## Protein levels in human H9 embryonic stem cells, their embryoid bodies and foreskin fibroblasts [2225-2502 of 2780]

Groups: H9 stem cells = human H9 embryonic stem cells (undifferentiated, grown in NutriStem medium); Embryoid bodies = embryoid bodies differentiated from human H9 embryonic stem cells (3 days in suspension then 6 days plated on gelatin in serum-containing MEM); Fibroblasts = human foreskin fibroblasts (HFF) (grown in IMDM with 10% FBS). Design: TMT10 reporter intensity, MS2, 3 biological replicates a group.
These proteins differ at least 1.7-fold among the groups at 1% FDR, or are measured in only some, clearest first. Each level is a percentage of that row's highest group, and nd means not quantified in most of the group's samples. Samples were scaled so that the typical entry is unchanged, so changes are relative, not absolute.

| gene name | accession | protein | H9 stem cells | Embryoid bodies | Fibroblasts |
| --- | --- | --- | --- | --- | --- |
| EFHD2 | Q96C19 | EF-hand domain-containing protein D2 | 54 | 90 | 100 |
| PRDM11 | Q9NQV5 | PR domain-containing protein 11 | 63 | 100 | 46 |
| PPM1B | O75688 | Protein phosphatase 1B | 100 | 87 | 57 |
| KIAA2013 | Q8IYS2 | Uncharacterized protein KIAA2013 | 49 | 52 | 100 |
| PIM2 | Q9P1W9 | Serine/threonine-protein kinase pim-2 | 100 | 53 | 47 |
| RALA | P11233 | Ras-related protein Ral-A | 61 | 57 | 100 |
| KIF22 | Q14807 | Kinesin-like protein KIF22 | 100 | 79 | 56 |
| NMT2 | O60551 | Glycylpeptide N-tetradecanoyltransferase 2 | 55 | 100 | 100 |
| NANS | Q9NR45 | N-acetylneuraminate-9-phosphate synthase | 57 | 61 | 100 |
| STK25 | O00506 | Serine/threonine-protein kinase 25 | 57 | 52 | 100 |
| UBA7 | P41226 | Ubiquitin-like modifier-activating enzyme 7 | 51 | 61 | 100 |
| ABAT | P80404 | 4-aminobutyrate aminotransferase, mitochondrial | 47 | 100 | 53 |
| PLXNA3 | P51805 | Plexin-A3 | 56 | 63 | 100 |
| SLTM | Q9NWH9 | SAFB-like transcription modulator | 100 | 82 | 56 |
| SLFN13 | Q68D06 | Schlafen family member 13 | 100 | 55 | 44 |
| ARHGEF6 | Q15052 | Rho guanine nucleotide exchange factor 6 | 55 | 50 | 100 |
| ECI1 | P42126 | Enoyl-CoA delta isomerase 1, mitochondrial | 76 | 100 | 57 |
| CST3 | P01034 | Cystatin-C | 44 | 54 | 100 |
| SARS2 | Q9NP81 | Serine--tRNA ligase, mitochondrial | 97 | 100 | 58 |
| LAMA5 | O15230 | Laminin subunit alpha-5 | 100 | 88 | 56 |
| RPUSD4 | Q96CM3 | Pseudouridylate synthase RPUSD4, mitochondrial | 100 | 69 | 53 |
| GYS1 | P13807 | Glycogen [starch] synthase, muscle | 57 | 78 | 100 |
| ATG3 | Q9NT62 | Ubiquitin-like-conjugating enzyme ATG3 | 65 | 57 | 100 |
| GSTA4 | O15217 | Glutathione S-transferase A4 | 54 | 100 | 73 |
| TTI1 | O43156 | TELO2-interacting protein 1 homolog | 100 | 92 | 57 |
| TTYH3 | Q9C0H2 | Protein tweety homolog 3 | 57 | 60 | 100 |
| OSMR | Q99650 | Oncostatin-M-specific receptor subunit beta | 56 | 50 | 100 |
| VAV3 | Q9UKW4 | Guanine nucleotide exchange factor VAV3 | 100 | 81 | 56 |
| IST1 | P53990 | IST1 homolog | 100 | 100 | 57 |
| MAPK12 | P53778 | Mitogen-activated protein kinase 12 | 56 | 100 | 76 |
| FZD3 | Q9NPG1 | Frizzled-3 | 71 | 100 | 47 |
| KDM5B | Q9UGL1 | Lysine-specific demethylase 5B | 88 | 100 | 57 |
| KANK1 | Q14678 | KN motif and ankyrin repeat domain-containing protein 1 | 63 | 57 | 100 |
| WFIKKN1 | Q96NZ8 | WAP, Kazal, immunoglobulin, Kunitz and NTR domain-containing protein 1 | 58 | 100 | 46 |
| TWF2 | Q6IBS0 | Twinfilin-2 | 69 | 57 | 100 |
| RBMXL1 | Q96E39 | RNA binding motif protein, X-linked-like-1 | 99 | 100 | 54 |
| CROT | Q9UKG9 | Peroxisomal carnitine O-octanoyltransferase | 42 | 55 | 100 |
| GDI1 | P31150 | Rab GDP dissociation inhibitor alpha | 56 | 76 | 100 |
| MND1 | Q9BWT6 | Meiotic nuclear division protein 1 homolog | 100 | 93 | 49 |
| TCOF1 | Q13428 | Treacle protein | 100 | 95 | 58 |
| SRA1 | Q9HD15 | Steroid receptor RNA activator 1 | 62 | 56 | 100 |
| NBEAL1 | Q6ZS30 | Neurobeachin-like protein 1 | 46 | 59 | 100 |
| TOR1B | O14657 | Torsin-1B | 61 | 57 | 100 |
| ACIN1 | Q9UKV3 | Apoptotic chromatin condensation inducer in the nucleus | 100 | 95 | 58 |
| SLC7A5 | Q01650 | Large neutral amino acids transporter small subunit 1 | 100 | 56 | 62 |
| SSBP1 | Q04837 | Single-stranded DNA-binding protein, mitochondrial | 100 | 89 | 57 |
| CRTAP | O75718 | Cartilage-associated protein | 58 | 59 | 100 |
| RSRC1 | Q96IZ7 | Serine/Arginine-related protein 53 | 75 | 100 | 53 |
| APOE | P02649 | Apolipoprotein E | 100 | 78 | 57 |
| PLTP | P55058 | Phospholipid transfer protein | 57 | 100 | 71 |
| KIAA0586 | Q9BVV6 | Protein TALPID3 | 48 | 49 | 100 |
| DSC2 | Q02487 | Desmocollin-2 | 93 | 100 | 57 |
| COPE | O14579 | Coatomer subunit epsilon | 62 | 57 | 100 |
| SERAC1 | Q96JX3 | Protein SERAC1 | 55 | 100 | 51 |
| RAC3 | P60763 | Ras-related C3 botulinum toxin substrate 3 | 89 | 100 | 46 |
| PLCD3 | Q8N3E9 | 1-phosphatidylinositol 4,5-bisphosphate phosphodiesterase delta-3 | 54 | 67 | 100 |
| ZNF3 | P17036 | Zinc finger protein 3 | 49 | 46 | 100 |
| UHRF2 | Q96PU4 | E3 ubiquitin-protein ligase UHRF2 | 83 | 100 | 57 |
| TFB2M | Q9H5Q4 | Dimethyladenosine transferase 2, mitochondrial | 100 | 57 | 86 |
| MAD2L1BP | Q15013 | MAD2L1-binding protein | 100 | 83 | 55 |
| HS1BP3 | Q53T59 | HCLS1-binding protein 3 | 57 | 83 | 100 |
| GRHL2 | Q6ISB3 | Grainyhead-like protein 2 homolog | 76 | 54 | 100 |
| CLK1 | P49759 | Dual specificity protein kinase CLK1 | 94 | 100 | 49 |
| EZH2 | Q15910 | Histone-lysine N-methyltransferase EZH2 | 100 | 82 | 57 |
| FCHSD2 | O94868 | F-BAR and double SH3 domains protein 2 | 55 | 67 | 100 |
| ARB2A | Q8WUF8 | Cotranscriptional regulator ARB2A | 48 | 83 | 100 |
| ARRB1 | P49407 | Beta-arrestin-1 | 57 | 100 | 75 |
| SNX8 | Q9Y5X2 | Sorting nexin-8 | 56 | 78 | 100 |
| VPS35 | Q96QK1 | Vacuolar protein sorting-associated protein 35 | 57 | 73 | 100 |
| KIAA0319L | Q8IZA0 | Dyslexia-associated protein KIAA0319-like protein | 100 | 74 | 53 |
| SLC7A1 | P30825 | High affinity cationic amino acid transporter 1 | 74 | 57 | 100 |
| CCNA2 | P20248 | Cyclin-A2 | 100 | 70 | 55 |
| PUS7 | Q96PZ0 | Pseudouridylate synthase 7 homolog | 100 | 85 | 57 |
| HOMER1 | Q86YM7 | Homer protein homolog 1 | 94 | 100 | 58 |
| FEN1 | P39748 | Flap endonuclease 1 | 99 | 100 | 56 |
| NOPCHAP1 | Q8N5I9 | NOP protein chaperone 1 | 100 | 73 | 57 |
| GAA | P10253 | Lysosomal alpha-glucosidase | 57 | 100 | 77 |
| NGEF | Q8N5V2 | Ephexin-1 | 44 | 100 | 54 |
| FARP1 | Q9Y4F1 | FERM, ARHGEF and pleckstrin domain-containing protein 1 | 57 | 70 | 100 |
| ATAD5 | Q96QE3 | ATPase family AAA domain-containing protein 5 | 100 | 80 | 57 |
| ACOT11 | Q8WXI4 | Acyl-coenzyme A thioesterase 11 | 63 | 52 | 100 |
| RRAGA/RRAGB | Q7L523 | Ras-related GTP-binding protein A | 55 | 62 | 100 |
| CMSS1 | Q9BQ75 | Protein CMSS1 | 100 | 83 | 56 |
| HPF1 | Q9NWY4 | Histone PARylation factor 1 | 70 | 100 | 57 |
| FERMT1 | Q9BQL6 | Fermitin family homolog 1 | 100 | 57 | 87 |
| DCTN1 | Q14203 | Dynactin subunit 1 | 57 | 67 | 100 |
| ZNF385A | Q96PM9 | Zinc finger protein 385A | 58 | 100 | 50 |
| MAP2K1 | Q02750 | Dual specificity mitogen-activated protein kinase kinase 1 | 57 | 66 | 100 |
| MRM3 | Q9HC36 | rRNA methyltransferase 3, mitochondrial | 100 | 73 | 56 |
| MRPS2 | Q9Y399 | Small ribosomal subunit protein uS2m | 100 | 69 | 56 |
| CCDC134 | Q9H6E4 | Coiled-coil domain-containing protein 134 | 100 | 84 | 54 |
| PCCB | P05166 | Propionyl-CoA carboxylase beta chain, mitochondrial | 84 | 100 | 58 |
| CBR1 | P16152 | Carbonyl reductase [NADPH] 1 | 66 | 58 | 100 |
| PCDHGA12 | O60330 | Protocadherin gamma-A12 | 54 | 50 | 100 |
| ST3GAL1 | Q11201 | CMP-N-acetylneuraminate-beta-galactosamide-alpha-2,3-sialyltransferase 1 | 50 | 53 | 100 |
| METTL18 | O95568 | Histidine protein methyltransferase 1 homolog | 100 | 95 | 52 |
| ETS1 | P14921 | Protein C-ets-1 | 59 | 48 | 100 |
| MASTL | Q96GX5 | Serine/threonine-protein kinase greatwall | 100 | 78 | 57 |
| MBOAT7 | Q96N66 | Membrane-bound acylglycerophosphatidylinositol O-acyltransferase MBOAT7 | 51 | 60 | 100 |
| ARF4 | P18085 | ADP-ribosylation factor 4 | 50 | 51 | 100 |
| TBC1D9B | Q66K14 | TBC1 domain family member 9B | 56 | 75 | 100 |
| EPHX2 | P34913 | Bifunctional epoxide hydrolase 2 | 63 | 100 | 58 |
| CDC42 | P60953 | Cell division control protein 42 homolog | 55 | 57 | 100 |
| SLC5A6 | Q9Y289 | Sodium-dependent multivitamin transporter | 100 | 66 | 52 |
| EGLN1 | Q9GZT9 | Egl nine homolog 1 | 50 | 100 | 86 |
| DCAF1 | Q9Y4B6 | DDB1- and CUL4-associated factor 1 | 83 | 100 | 57 |
| WDR47 | O94967 | WD repeat-containing protein 47 | 54 | 62 | 100 |
| GMPR | P36959 | GMP reductase 1 | 50 | 61 | 100 |
| SALL1 | Q9NSC2 | Sal-like protein 1 | 82 | 100 | 54 |
| PNMA8A | Q86V59 | Paraneoplastic antigen-like protein 8A | 81 | 100 | 53 |
| DAP | P51397 | Death-associated protein 1 | 54 | 73 | 100 |
| RAD51 | Q06609 | DNA repair protein RAD51 homolog 1 | 100 | 62 | 56 |
| IDH3A | P50213 | Isocitrate dehydrogenase [NAD] subunit alpha, mitochondrial | 68 | 57 | 100 |
| WDR13 | Q9H1Z4 | WD repeat-containing protein 13 | 54 | 65 | 100 |
| CD74 | P04233 | HLA class II histocompatibility antigen gamma chain | 100 | 82 | 58 |
| RBM26 | Q5T8P6 | RNA-binding protein 26 | 91 | 100 | 58 |
| CSE1L | P55060 | Exportin-2 | 100 | 85 | 57 |
| KNOP1 | Q1ED39 | Lysine-rich nucleolar protein 1 | 100 | 83 | 57 |
| PLBD1 | Q6P4A8 | Phospholipase B-like 1 | 85 | 100 | 54 |
| ZNF503 | Q96F45 | Zinc finger protein 503 | 54 | 100 | 98 |
| MAP3K2 | Q9Y2U5 | Mitogen-activated protein kinase kinase kinase 2 | 56 | 65 | 100 |
| AKT1S1 | Q96B36 | Proline-rich AKT1 substrate 1 | 79 | 54 | 100 |
| CFDP1 | Q9UEE9 | Craniofacial development protein 1 | 75 | 100 | 57 |
| TSPYL4 | Q9UJ04 | Testis-specific Y-encoded-like protein 4 | 53 | 60 | 100 |
| GOLM2 | Q6P4E1 | Protein GOLM2 | 65 | 56 | 100 |
| CNTN6 | Q9UQ52 | Contactin-6 | 49 | 100 | 85 |
| ARF6 | P62330 | ADP-ribosylation factor 6 | 56 | 56 | 100 |
| PCDHGB6/PCDHGB3 | Q9Y5F9 | Protocadherin gamma-B6 | 57 | 100 | 78 |
| MRPS28 | Q9Y2Q9 | Small ribosomal subunit protein bS1m | 73 | 54 | 100 |
| LPAR1 | Q92633 | Lysophosphatidic acid receptor 1 | 38 | 65 | 100 |
| SLK | Q9H2G2 | STE20-like serine/threonine-protein kinase | 58 | 68 | 100 |
| SSR3 | Q9UNL2 | Translocon-associated protein subunit gamma | 65 | 57 | 100 |
| MOB4 | Q9Y3A3 | MOB-like protein phocein | 100 | 86 | 58 |
| ZFP64 | Q9NTW7 | Zinc finger protein 64 | 81 | 100 | 56 |
| CETN3 | O15182 | Centrin-3 | 89 | 100 | 56 |
| MAP1B | P46821 | Microtubule-associated protein 1B | 57 | 78 | 100 |
| ACSL3 | O95573 | Fatty acid CoA ligase Acsl3 | 100 | 58 | 73 |
| SPTLC2 | O15270 | Serine palmitoyltransferase 2 | 75 | 57 | 100 |
| LAMTOR1 | Q6IAA8 | Ragulator complex protein LAMTOR1 | 58 | 62 | 100 |
| NECAP1 | Q8NC96 | Adaptin ear-binding coat-associated protein 1 | 55 | 53 | 100 |
| TPD52 | E5RFR7 | Tumor protein D52 | 47 | 76 | 100 |
| TMEM109 | Q9BVC6 | Voltage-gated monoatomic cation channel TMEM109 | 56 | 75 | 100 |
| UBA6 | A0AVT1 | Ubiquitin-like modifier-activating enzyme 6 | 58 | 69 | 100 |
| NAA40 | Q86UY6 | N-alpha-acetyltransferase 40 | 100 | 69 | 49 |
| PRUNE2 | Q8WUY3 | Protein prune homolog 2 | 82 | 53 | 100 |
| BNIP3L | O60238 | BCL2/adenovirus E1B 19 kDa protein-interacting protein 3-like | 52 | 68 | 100 |
| ZNF813 | Q6ZN06 | Zinc finger protein 813 | 100 | 86 | 55 |
| RLF | Q13129 | Zinc finger protein Rlf | 76 | 100 | 57 |
| MAPK10 | A0A286YEQ0 | Mitogen-activated protein kinase 10 | 57 | 100 | 51 |
| SCO1 | O75880 | Protein SCO1 homolog, mitochondrial | 100 | 75 | 56 |
| PEX11B | O96011 | Peroxisomal membrane protein 11B | 56 | 72 | 100 |
| GSPT2 | Q8IYD1 | Eukaryotic peptide chain release factor GTP-binding subunit ERF3B | 100 | 77 | 56 |
| ZBTB38 | Q8NAP3 | Zinc finger and BTB domain-containing protein 38 | 42 | 64 | 100 |
| FABP4 | P15090 | Fatty acid-binding protein, adipocyte | 49 | 100 | 50 |
| CHRDL1 | Q9BU40 | Chordin-like protein 1 | 60 | 100 | 46 |
| SLX9 | Q9NSI2 | Ribosome biogenesis protein SLX9 homolog | 100 | 69 | 57 |
| VANGL1 | Q8TAA9 | Vang-like protein 1 | 52 | 63 | 100 |
| RTN2 | O75298 | Reticulon-2 | 71 | 100 | 49 |
| BNIP3 | Q12983 | BCL2/adenovirus E1B 19 kDa protein-interacting protein 3 | 55 | 99 | 100 |
| BMP2K | Q9NSY1 | BMP-2-inducible protein kinase | 55 | 64 | 100 |
| CAMKMT | Q7Z624 | Calmodulin-lysine N-methyltransferase | 81 | 100 | 57 |
| UFM1 | P61960 | Ubiquitin-fold modifier 1 | 54 | 63 | 100 |
| MAP7D2 | Q96T17 | MAP7 domain-containing protein 2 | 55 | 100 | 42 |
| SIPA1L3 | O60292 | Signal-induced proliferation-associated 1-like protein 3 | 57 | 69 | 100 |
| DCBLD2 | Q96PD2 | Discoidin, CUB and LCCL domain-containing protein 2 | 54 | 97 | 100 |
| GNG3 | P63215 | Guanine nucleotide-binding protein G(I)/G(S)/G(O) subunit gamma-3 | 100 | 63 | 37 |
| FSD1L | Q9BXM9 | FSD1-like protein | 55 | 100 | 42 |
| GARS1 | P41250 | Glycine--tRNA ligase | 76 | 58 | 100 |
| HNRNPD | Q14103 | Heterogeneous nuclear ribonucleoprotein D0 | 90 | 100 | 55 |
| DAPK2 | Q9UIK4 | Death-associated protein kinase 2 | 46 | 51 | 100 |
| YIPF5 | Q969M3 | Protein YIPF5 | 53 | 52 | 100 |
| PARD3B | Q8TEW8 | Partitioning defective 3 homolog B | 49 | 99 | 100 |
| ZNF174 | Q15697 | Zinc finger protein 174 | 75 | 100 | 43 |
| COL9A2 | Q14055 | Collagen alpha-2(IX) chain | 52 | 81 | 100 |
| NUDCD2 | Q8WVJ2 | NudC domain-containing protein 2 | 91 | 100 | 57 |
| PTTG1/PTTG2 | O95997 | Securin | 100 | 72 | 56 |
| OSTF1 | Q92882 | Osteoclast-stimulating factor 1 | 53 | 51 | 100 |
| PLCXD1 | Q9NUJ7 | PI-PLC X domain-containing protein 1 | 82 | 45 | 100 |
| HSF2 | Q03933 | Heat shock factor protein 2 | 100 | 98 | 54 |
| SLC43A3 | Q8NBI5 | Equilibrative nucleobase transporter 1 | 99 | 55 | 100 |
| NRCAM | Q92823 | Neuronal cell adhesion molecule | 57 | 100 | 54 |
| DCLK1 | O15075 | Serine/threonine-protein kinase DCLK1 | 100 | 78 | 57 |
| HMGN1 | P05114 | Non-histone chromosomal protein HMG-14 | 68 | 100 | 50 |
| FGFR4 | P22455 | Fibroblast growth factor receptor 4 | 100 | 47 | 66 |
| ACVR2A | P27037 | Activin receptor type-2A | 100 | 80 | 53 |
| SELENOS | Q9BQE4 | Selenoprotein S | 61 | 57 | 100 |
| LOXL3 | P58215 | Lysyl oxidase homolog 3 | 54 | 70 | 100 |
| PLPP3 | O14495 | Phospholipid phosphatase 3 | 57 | 76 | 100 |
| XIRP2 | A4UGR9 | Xin actin-binding repeat-containing protein 2 | 97 | 100 | 45 |
| TMX4 | Q9H1E5 | Thioredoxin-related transmembrane protein 4 | 46 | 71 | 100 |
| ARHGEF5 | Q12774 | Rho guanine nucleotide exchange factor 5 | 100 | 58 | 58 |
| TMEM231 | Q9H6L2 | Transmembrane protein 231 | 53 | 84 | 100 |
| TRAF7 | Q6Q0C0 | E3 ubiquitin-protein ligase TRAF7 | 69 | 55 | 100 |
| ZBTB8OS | Q8IWT0 | Protein archease | 55 | 61 | 100 |
| TIAM1 | Q13009 | Rho guanine nucleotide exchange factor TIAM1 | 72 | 100 | 57 |
| LRWD1 | Q9UFC0 | Leucine-rich repeat and WD repeat-containing protein 1 | 97 | 100 | 54 |
| TRIM21 | P19474 | E3 ubiquitin-protein ligase TRIM21 | 70 | 56 | 100 |
| CGAS | Q8N884 | Cyclic GMP-AMP synthase | 74 | 56 | 100 |
| RARRES2 | Q99969 | Retinoic acid receptor responder protein 2 | 66 | 42 | 100 |
| HPS5 | Q9UPZ3 | BLOC-2 complex member HPS5 | 57 | 62 | 100 |
| CKS1B | P61024 | Cyclin-dependent kinases regulatory subunit 1 | 100 | 80 | 55 |
| ZBTB33 | Q86T24 | Transcriptional regulator Kaiso | 82 | 100 | 52 |
| AGTRAP | Q6RW13 | Type-1 angiotensin II receptor-associated protein | 56 | 89 | 100 |
| DOCK9 | A0A088AWN3 | Dedicator of cytokinesis 9 | 46 | 79 | 100 |
| FAM177A1 | Q8N128 | Protein FAM177A1 | 51 | 52 | 100 |
| FOXP4 | Q8IVH2 | Forkhead box protein P4 | 59 | 100 | 56 |
| CCDC117 | Q8IWD4 | Coiled-coil domain-containing protein 117 | 77 | 100 | 51 |
| DOP1A | Q5JWR5 | Protein DOP1A | 56 | 55 | 100 |
| HDHD2 | Q9H0R4 | Haloacid dehalogenase-like hydrolase domain-containing protein 2 | 62 | 100 | 53 |
| NPTX2 | P47972 | Neuronal pentraxin-2 | 100 | 79 | 45 |
| YOD1 | Q5VVQ6 | Ubiquitin thioesterase OTU1 | 57 | 67 | 100 |
| FAM83F | Q8NEG4 | Protein FAM83F | 100 | 58 | 53 |
| RAB13 | P51153 | Ras-related protein Rab-13 | 100 | 57 | 67 |
| SLC35C1 | Q96A29 | GDP-fucose transporter 1 | 49 | 47 | 100 |
| MTF2 | Q9Y483 | Metal-response element-binding transcription factor 2 | 97 | 100 | 58 |
| ZNF775 | Q96BV0 | Zinc finger protein 775 | 100 | 68 | 55 |
| ATP2B3 | Q16720 | Plasma membrane calcium-transporting ATPase 3 | 54 | 84 | 100 |
| JAG1 | P78504 | Protein jagged-1 | 55 | 100 | 56 |
| SDC4 | P31431 | Syndecan-4 | 72 | 55 | 100 |
| VAMP2 | P63027 | Vesicle-associated membrane protein 2 | 52 | 71 | 100 |
| STAMBPL1 | Q96FJ0 | AMSH-like protease | 35 | 47 | 100 |
| RPA3 | P35244 | Replication protein A 14 kDa subunit | 83 | 100 | 54 |
| CMIP | Q8IY22 | C-Maf-inducing protein | 100 | 85 | 54 |
| ADAT1 | Q9BUB4 | tRNA-specific adenosine deaminase 1 | 100 | 78 | 54 |
| FILIP1 | Q7Z7B0 | Filamin-A-interacting protein 1 | 57 | 100 | 45 |
| RUNX1 | Q01196 | Runt-related transcription factor 1 | 36 | 52 | 100 |
| ABHD17B | Q5VST6 | Alpha/beta hydrolase domain-containing protein 17B | 100 | 67 | 56 |
| MOSPD1 | Q9UJG1 | Motile sperm domain-containing protein 1 | 55 | 52 | 100 |
| SCAPER | Q9BY12 | S phase cyclin A-associated protein in the endoplasmic reticulum | 57 | 100 | 54 |
| TBC1D22A | Q8WUA7 | TBC1 domain family member 22A | 55 | 62 | 100 |
| TSR3 | Q9UJK0 | 18S rRNA aminocarboxypropyltransferase | 100 | 54 | 65 |
| CLIC4 | Q9Y696 | Chloride intracellular channel protein 4 | 57 | 58 | 100 |
| FBXO2 | Q9UK22 | F-box only protein 2 | 89 | 100 | 57 |
| STEAP3 | Q658P3 | Metalloreductase STEAP3 | 65 | 54 | 100 |
| TECPR2 | O15040 | Tectonin beta-propeller repeat-containing protein 2 | 58 | 65 | 100 |
| GREM2 | Q9H772 | Gremlin-2 | 31 | 40 | 100 |
| DCAF7 | P61962 | DDB1- and CUL4-associated factor 7 | 84 | 100 | 55 |
| EIPR1 | Q53HC9 | EARP and GARP complex-interacting protein 1 | 55 | 76 | 100 |
| MED22 | Q15528 | Mediator of RNA polymerase II transcription subunit 22 | 86 | 100 | 53 |
| MED12L | Q86YW9 | Mediator of RNA polymerase II transcription subunit 12-like protein | 48 | 100 | 74 |
| SLC26A6 | Q9BXS9 | Solute carrier family 26 member 6 | 100 | 74 | 56 |
| CLN5 | O75503 | Bis(monoacylglycero)phosphate synthase CLN5 | 58 | 87 | 100 |
| H2BC5/H2BC9/H2BC18 | P58876 | Histone H2B type 1-D | 81 | 100 | 34 |
| BOC | Q9BWV1 | Brother of CDO | 43 | 100 | 46 |
| MEIS1 | O00470 | Homeobox protein Meis1 | 30 | 100 | 68 |
| PDZRN3 | Q9UPQ7 | E3 ubiquitin-protein ligase PDZRN3 | 71 | 49 | 100 |
| SEMA4C | Q9C0C4 | Semaphorin-4C | 100 | 82 | 58 |
| GTF2E1 | P29083 | General transcription factor IIE subunit 1 | 100 | 80 | 56 |
| MAPKAPK5 | Q8IW41 | MAP kinase-activated protein kinase 5 | 100 | 87 | 54 |
| AMOTL2 | Q9Y2J4 | Angiomotin-like protein 2 | 57 | 82 | 100 |
| PKIG | Q9Y2B9 | cAMP-dependent protein kinase inhibitor gamma | 47 | 64 | 100 |
| PAG1 | Q9NWQ8 | Phosphoprotein associated with glycosphingolipid-enriched microdomains 1 | 55 | 89 | 100 |
| SUGCT | Q9HAC7 | Succinyl-CoA:glutarate CoA-transferase | 77 | 100 | 45 |
| CUL9 | Q8IWT3 | Cullin-9 | 46 | 100 | 72 |
| ARNT2 | Q9HBZ2 | Aryl hydrocarbon receptor nuclear translocator 2 | 51 | 100 | 73 |
| RAC1 | P63000 | Ras-related C3 botulinum toxin substrate 1 | 56 | 61 | 100 |
| PRXL2B | Q8TBF2 | Prostamide/prostaglandin F synthase | 62 | 55 | 100 |
| ERVMER34-1 | Q9H9K5 | Endogenous retroviral envelope protein HEMO | 100 | 55 | 51 |
| DCTN2 | Q13561 | Dynactin subunit 2 | 58 | 67 | 100 |
| GLI3 | P10071 | Transcriptional activator GLI3 | 55 | 100 | 62 |
| TCEAL7 | Q9BRU2 | Transcription elongation factor A protein-like 7 | 59 | 100 | 57 |
| SLF2 | Q8IX21 | SMC5-SMC6 complex localization factor protein 2 | 46 | 69 | 100 |
| FBXW2 | Q9UKT8 | F-box/WD repeat-containing protein 2 | 43 | 64 | 100 |
| NRF1 | Q16656 | Nuclear respiratory factor 1 | 80 | 100 | 55 |
| ABCC4 | O15439 | ATP-binding cassette sub-family C member 4 | 57 | 70 | 100 |
| ZNF384 | Q8TF68 | Zinc finger protein 384 | 92 | 100 | 55 |
| WWTR1 | Q9GZV5 | WW domain-containing transcription regulator protein 1 | 56 | 56 | 100 |
| ZCRB1 | Q8TBF4 | Zinc finger CCHC-type and RNA-binding motif-containing protein 1 | 89 | 100 | 58 |
| FKBP11 | Q9NYL4 | Peptidyl-prolyl cis-trans isomerase FKBP11 | 62 | 56 | 100 |
| PTRH1 | Q86Y79 | Peptidyl-tRNA hydrolase | 56 | 60 | 100 |
| HJURP | Q8NCD3 | Holliday junction recognition protein | 93 | 100 | 53 |
| CCKBR | P32239 | Gastrin/cholecystokinin type B receptor | 63 | 100 | 40 |
| FAM193B | Q96PV7 | Protein FAM193B | 100 | 89 | 57 |
| OPTC | Q9UBM4 | Opticin | 49 | 100 | 60 |
| THEMIS2 | Q5TEJ8 | Protein THEMIS2 | 79 | 55 | 100 |
| NEBL | O76041 | Nebulette | 56 | 100 | 79 |
| RNASE4 | P34096 | Ribonuclease 4 | 53 | 60 | 100 |
| SUPT3H | O75486 | Transcription initiation protein SPT3 homolog | 100 | 94 | 53 |